## Whole-cell proteome of Synechococcus elongatus PCC 7942 strains carrying altered forms of the outer membrane protein SeOmp85

SeOmp85 is the Synechococcus elongatus member of the Omp85 family, which in bacteria (as BamA) inserts and folds beta-barrel proteins into the outer membrane. Whole cells were grown in BG11 medium for a week and compared across six strains. These were the untransformed wild type, a control carrying an empty integration vector at neutral site 1, a strain with a 3xFLAG tag placed inside SeOmp85 after Ala113, two strains in which the conserved RGY motif in loop 6 was changed to AAA or AGA, and one lacking the C-terminal residues G710–F721.

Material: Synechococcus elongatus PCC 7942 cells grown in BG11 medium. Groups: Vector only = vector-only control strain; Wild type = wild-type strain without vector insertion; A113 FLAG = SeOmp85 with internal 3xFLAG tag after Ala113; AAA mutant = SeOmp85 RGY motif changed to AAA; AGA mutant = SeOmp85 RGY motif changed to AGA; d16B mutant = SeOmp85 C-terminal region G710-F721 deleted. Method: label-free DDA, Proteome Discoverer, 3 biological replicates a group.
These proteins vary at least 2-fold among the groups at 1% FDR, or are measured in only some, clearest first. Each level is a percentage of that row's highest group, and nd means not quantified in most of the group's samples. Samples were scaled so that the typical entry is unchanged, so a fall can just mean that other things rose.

Band 7 protein (SEA0027): Vector only = <1, Wild type = 100, A113 FLAG = <1, AAA mutant = <1, AGA mutant = <1, d16B mutant = <1; Probable porin major outer membrane protein (Synpcc7942_1607): Vector only = 57, Wild type = 100, A113 FLAG = 70, AAA mutant = 3, AGA mutant = 2, d16B mutant = 5; Band 7 protein (SEA0026): Vector only = 1, Wild type = 100, A113 FLAG = 2, AAA mutant = 1, AGA mutant = 2, d16B mutant = 1; Uncharacterized protein (Synpcc7942_0229): Vector only = 2, Wild type = 2, A113 FLAG = 5, AAA mutant = 100, AGA mutant = 73, d16B mutant = 42; C-terminal processing peptidase-2. Serine peptidase. MEROPS family S41A (Synpcc7942_0516): Vector only = 4, Wild type = 5, A113 FLAG = 6, AAA mutant = 100, AGA mutant = 23, d16B mutant = 15; PDZ/DHR/GLGF (Synpcc7942_0585): Vector only = 11, Wild type = 7, A113 FLAG = 23, AAA mutant = 99, AGA mutant = 64, d16B mutant = 100; Cysteine--tRNA ligase (cysS): Vector only = 22, Wild type = 14, A113 FLAG = 78, AAA mutant = 14, AGA mutant = 100, d16B mutant = 17; DNA-binding ferritin-like protein (Oxidative damage protectant)-like (Synpcc7942_0109): Vector only = 22, Wild type = 21, A113 FLAG = 100, AAA mutant = 21, AGA mutant = 82, d16B mutant = 28; 2-phytyl-1,4-naphtoquinone methyltransferase (menG): Vector only = 100, Wild type = 56, A113 FLAG = 11, AAA mutant = 3, AGA mutant = 8, d16B mutant = 10; DUF3531 domain-containing protein (Synpcc7942_0562): Vector only = 26, Wild type = 9, A113 FLAG = 24, AAA mutant = 100, AGA mutant = 52, d16B mutant = 67; Uncharacterized protein SEF0033 (SEF0033): Vector only = 74, Wild type = 100, A113 FLAG = 53, AAA mutant = 25, AGA mutant = 26, d16B mutant = 24; Lipopolysaccharide biosynthesis proteins LPS (Synpcc7942_0528): Vector only = 16, Wild type = 15, A113 FLAG = 20, AAA mutant = 100, AGA mutant = 56, d16B mutant = 26; Branched-chain amino-acid ABC transport system periplasmic binding protein (SEA0029): Vector only = 82, Wild type = 34, A113 FLAG = 64, AAA mutant = 94, AGA mutant = 93, d16B mutant = 100.
Secretion protein HlyD (Synpcc7942_0553): Vector only = 27, Wild type = 38, A113 FLAG = 37, AAA mutant = 100, AGA mutant = 67, d16B mutant = 74; Uncharacterized protein (Synpcc7942_1362): Vector only = 33, Wild type = 11, A113 FLAG = 15, AAA mutant = 100, AGA mutant = 50, d16B mutant = 75; ATPase (SEA0032): Vector only = 75, Wild type = 34, A113 FLAG = 65, AAA mutant = 100, AGA mutant = 77, d16B mutant = 97; Phycobilisome rod linker polypeptide (Synpcc7942_1049): Vector only = 86, Wild type = 57, A113 FLAG = 100, AAA mutant = 15, AGA mutant = 37, d16B mutant = 28; Glutamine synthetase (glnA): Vector only = 31, Wild type = 34, A113 FLAG = 34, AAA mutant = 100, AGA mutant = 95, d16B mutant = 78; Uncharacterized protein (Synpcc7942_2507): Vector only = 63, Wild type = 38, A113 FLAG = 85, AAA mutant = 36, AGA mutant = 100, d16B mutant = 46; DUF2808 domain-containing protein (Synpcc7942_0595): Vector only = 36, Wild type = 45, A113 FLAG = 54, AAA mutant = 91, AGA mutant = 100, d16B mutant = 73; Tic22-like (Synpcc7942_1862): Vector only = 39, Wild type = 34, A113 FLAG = 44, AAA mutant = 100, AGA mutant = 72, d16B mutant = 72; Probable glutathione S-transferase (Synpcc7942_2139): Vector only = 34, Wild type = 36, A113 FLAG = 32, AAA mutant = 100, AGA mutant = 78, d16B mutant = 75; TPR repeat (Synpcc7942_0561): Vector only = 35, Wild type = 53, A113 FLAG = 51, AAA mutant = 86, AGA mutant = 100, d16B mutant = 86; C-terminal processing peptidase-2. Serine peptidase. MEROPS family S41A (Synpcc7942_0712): Vector only = 45, Wild type = 46, A113 FLAG = 27, AAA mutant = 100, AGA mutant = 41, d16B mutant = 47; DUF3971 domain-containing protein (Synpcc7942_1788): Vector only = 27, Wild type = 30, A113 FLAG = 86, AAA mutant = 87, AGA mutant = 100, d16B mutant = 59; Uncharacterized protein (Synpcc7942_1661): Vector only = 57, Wild type = 100, A113 FLAG = 76, AAA mutant = 55, AGA mutant = 25, d16B mutant = 21.
7,8-dihydroneopterin aldolase (Synpcc7942_0040): Vector only = 22, Wild type = 39, A113 FLAG = 41, AAA mutant = 100, AGA mutant = 60, d16B mutant = 93; Secretion protein HlyD (Synpcc7942_1870): Vector only = 41, Wild type = 30, A113 FLAG = 49, AAA mutant = 77, AGA mutant = 87, d16B mutant = 100; Integral membrane protein-like (SED0021): Vector only = 83, Wild type = 100, A113 FLAG = 94, AAA mutant = 44, AGA mutant = 41, d16B mutant = 40; ATPase (Synpcc7942_2492): Vector only = 52, Wild type = 32, A113 FLAG = 61, AAA mutant = 100, AGA mutant = 90, d16B mutant = 77; ABC transport system substrate-binding protein (Synpcc7942_0351): Vector only = 30, Wild type = 54, A113 FLAG = 56, AAA mutant = 100, AGA mutant = 64, d16B mutant = 84; Nuclear transport factor 2 family protein (Synpcc7942_2311): Vector only = 69, Wild type = 83, A113 FLAG = 44, AAA mutant = 100, AGA mutant = 33, d16B mutant = 40; DUF306 domain-containing protein (Synpcc7942_1384): Vector only = 32, Wild type = 30, A113 FLAG = 75, AAA mutant = 63, AGA mutant = 100, d16B mutant = 98; LPS export ABC transporter periplasmic protein LptC (Synpcc7942_1144): Vector only = 47, Wild type = 39, A113 FLAG = 39, AAA mutant = 53, AGA mutant = 66, d16B mutant = 100; Phycobilisome rod linker polypeptide (Synpcc7942_1050): Vector only = 89, Wild type = 81, A113 FLAG = 100, AAA mutant = 42, AGA mutant = 59, d16B mutant = 52; DUF4349 domain-containing protein (Synpcc7942_2241): Vector only = 36, Wild type = 62, A113 FLAG = 51, AAA mutant = 100, AGA mutant = 79, d16B mutant = 68; Extracellular solute-binding protein, family 3 (Synpcc7942_0076): Vector only = 100, Wild type = 93, A113 FLAG = 68, AAA mutant = 42, AGA mutant = 46, d16B mutant = 38; Biopolymer transport ExbB like protein (Synpcc7942_2429): Vector only = 47, Wild type = 49, A113 FLAG = 48, AAA mutant = 98, AGA mutant = 94, d16B mutant = 100; D-alanyl-D-alanine carboxypeptidase/D-alanyl-D-alanine-endopeptidase (Synpcc7942_1934): Vector only = 46, Wild type = 43, A113 FLAG = 56, AAA mutant = 48, AGA mutant = 69, d16B mutant = 100.
Ribose-5-phosphate isomerase A (rpiA): Vector only = 100, Wild type = 46, A113 FLAG = 74, AAA mutant = 97, AGA mutant = 85, d16B mutant = 66; Beta-Ig-H3/fasciclin (Synpcc7942_1606): Vector only = 47, Wild type = 42, A113 FLAG = 61, AAA mutant = 47, AGA mutant = 100, d16B mutant = 77; ANL05 (anL05): Vector only = 39, Wild type = 78, A113 FLAG = 56, AAA mutant = 100, AGA mutant = 94, d16B mutant = 88; Phasin family protein (Synpcc7942_2355): Vector only = 44, Wild type = 74, A113 FLAG = 73, AAA mutant = 100, AGA mutant = 72, d16B mutant = 77; FecR protein domain-containing protein (Synpcc7942_0662): Vector only = 49, Wild type = 100, A113 FLAG = 92, AAA mutant = 47, AGA mutant = 41, d16B mutant = 43; Uncharacterized protein (Synpcc7942_0317): Vector only = 100, Wild type = 98, A113 FLAG = 93, AAA mutant = 48, AGA mutant = 62, d16B mutant = 54; SLH domain-containing protein (sek0027): Vector only = 49, Wild type = 59, A113 FLAG = 54, AAA mutant = 100, AGA mutant = 69, d16B mutant = 55; PDZ/DHR/GLGF (Synpcc7942_1101): Vector only = 52, Wild type = 51, A113 FLAG = 46, AAA mutant = 100, AGA mutant = 86, d16B mutant = 93; YHS domain protein (Synpcc7942_1871): Vector only = 66, Wild type = 98, A113 FLAG = 100, AAA mutant = 46, AGA mutant = 62, d16B mutant = 63; Co-chaperonin GroES (groES): Vector only = 63, Wild type = 50, A113 FLAG = 68, AAA mutant = 74, AGA mutant = 100, d16B mutant = 75; Ferredoxin--nitrite reductase (nirA): Vector only = 75, Wild type = 100, A113 FLAG = 90, AAA mutant = 49, AGA mutant = 70, d16B mutant = 76; ABC-transporter membrane fusion protein (Synpcc7942_1224): Vector only = 61, Wild type = 52, A113 FLAG = 49, AAA mutant = 100, AGA mutant = 68, d16B mutant = 70.

The probable porin major outer membrane protein Synpcc7942_1607 falls to a few percent of its peak in the AAA, AGA and C-terminal deletion strains, which fits a loss of beta-barrel assembly, while several membrane, secretion (HlyD) and C-terminal processing peptidase proteins peak in the AAA strain. Two Band 7 proteins, SEA0027 and SEA0026, are near zero in every strain except the untransformed wild type. Each engineered strain is a separate transformant line, so differences between individual strains may partly reflect their lineage rather than SeOmp85 itself.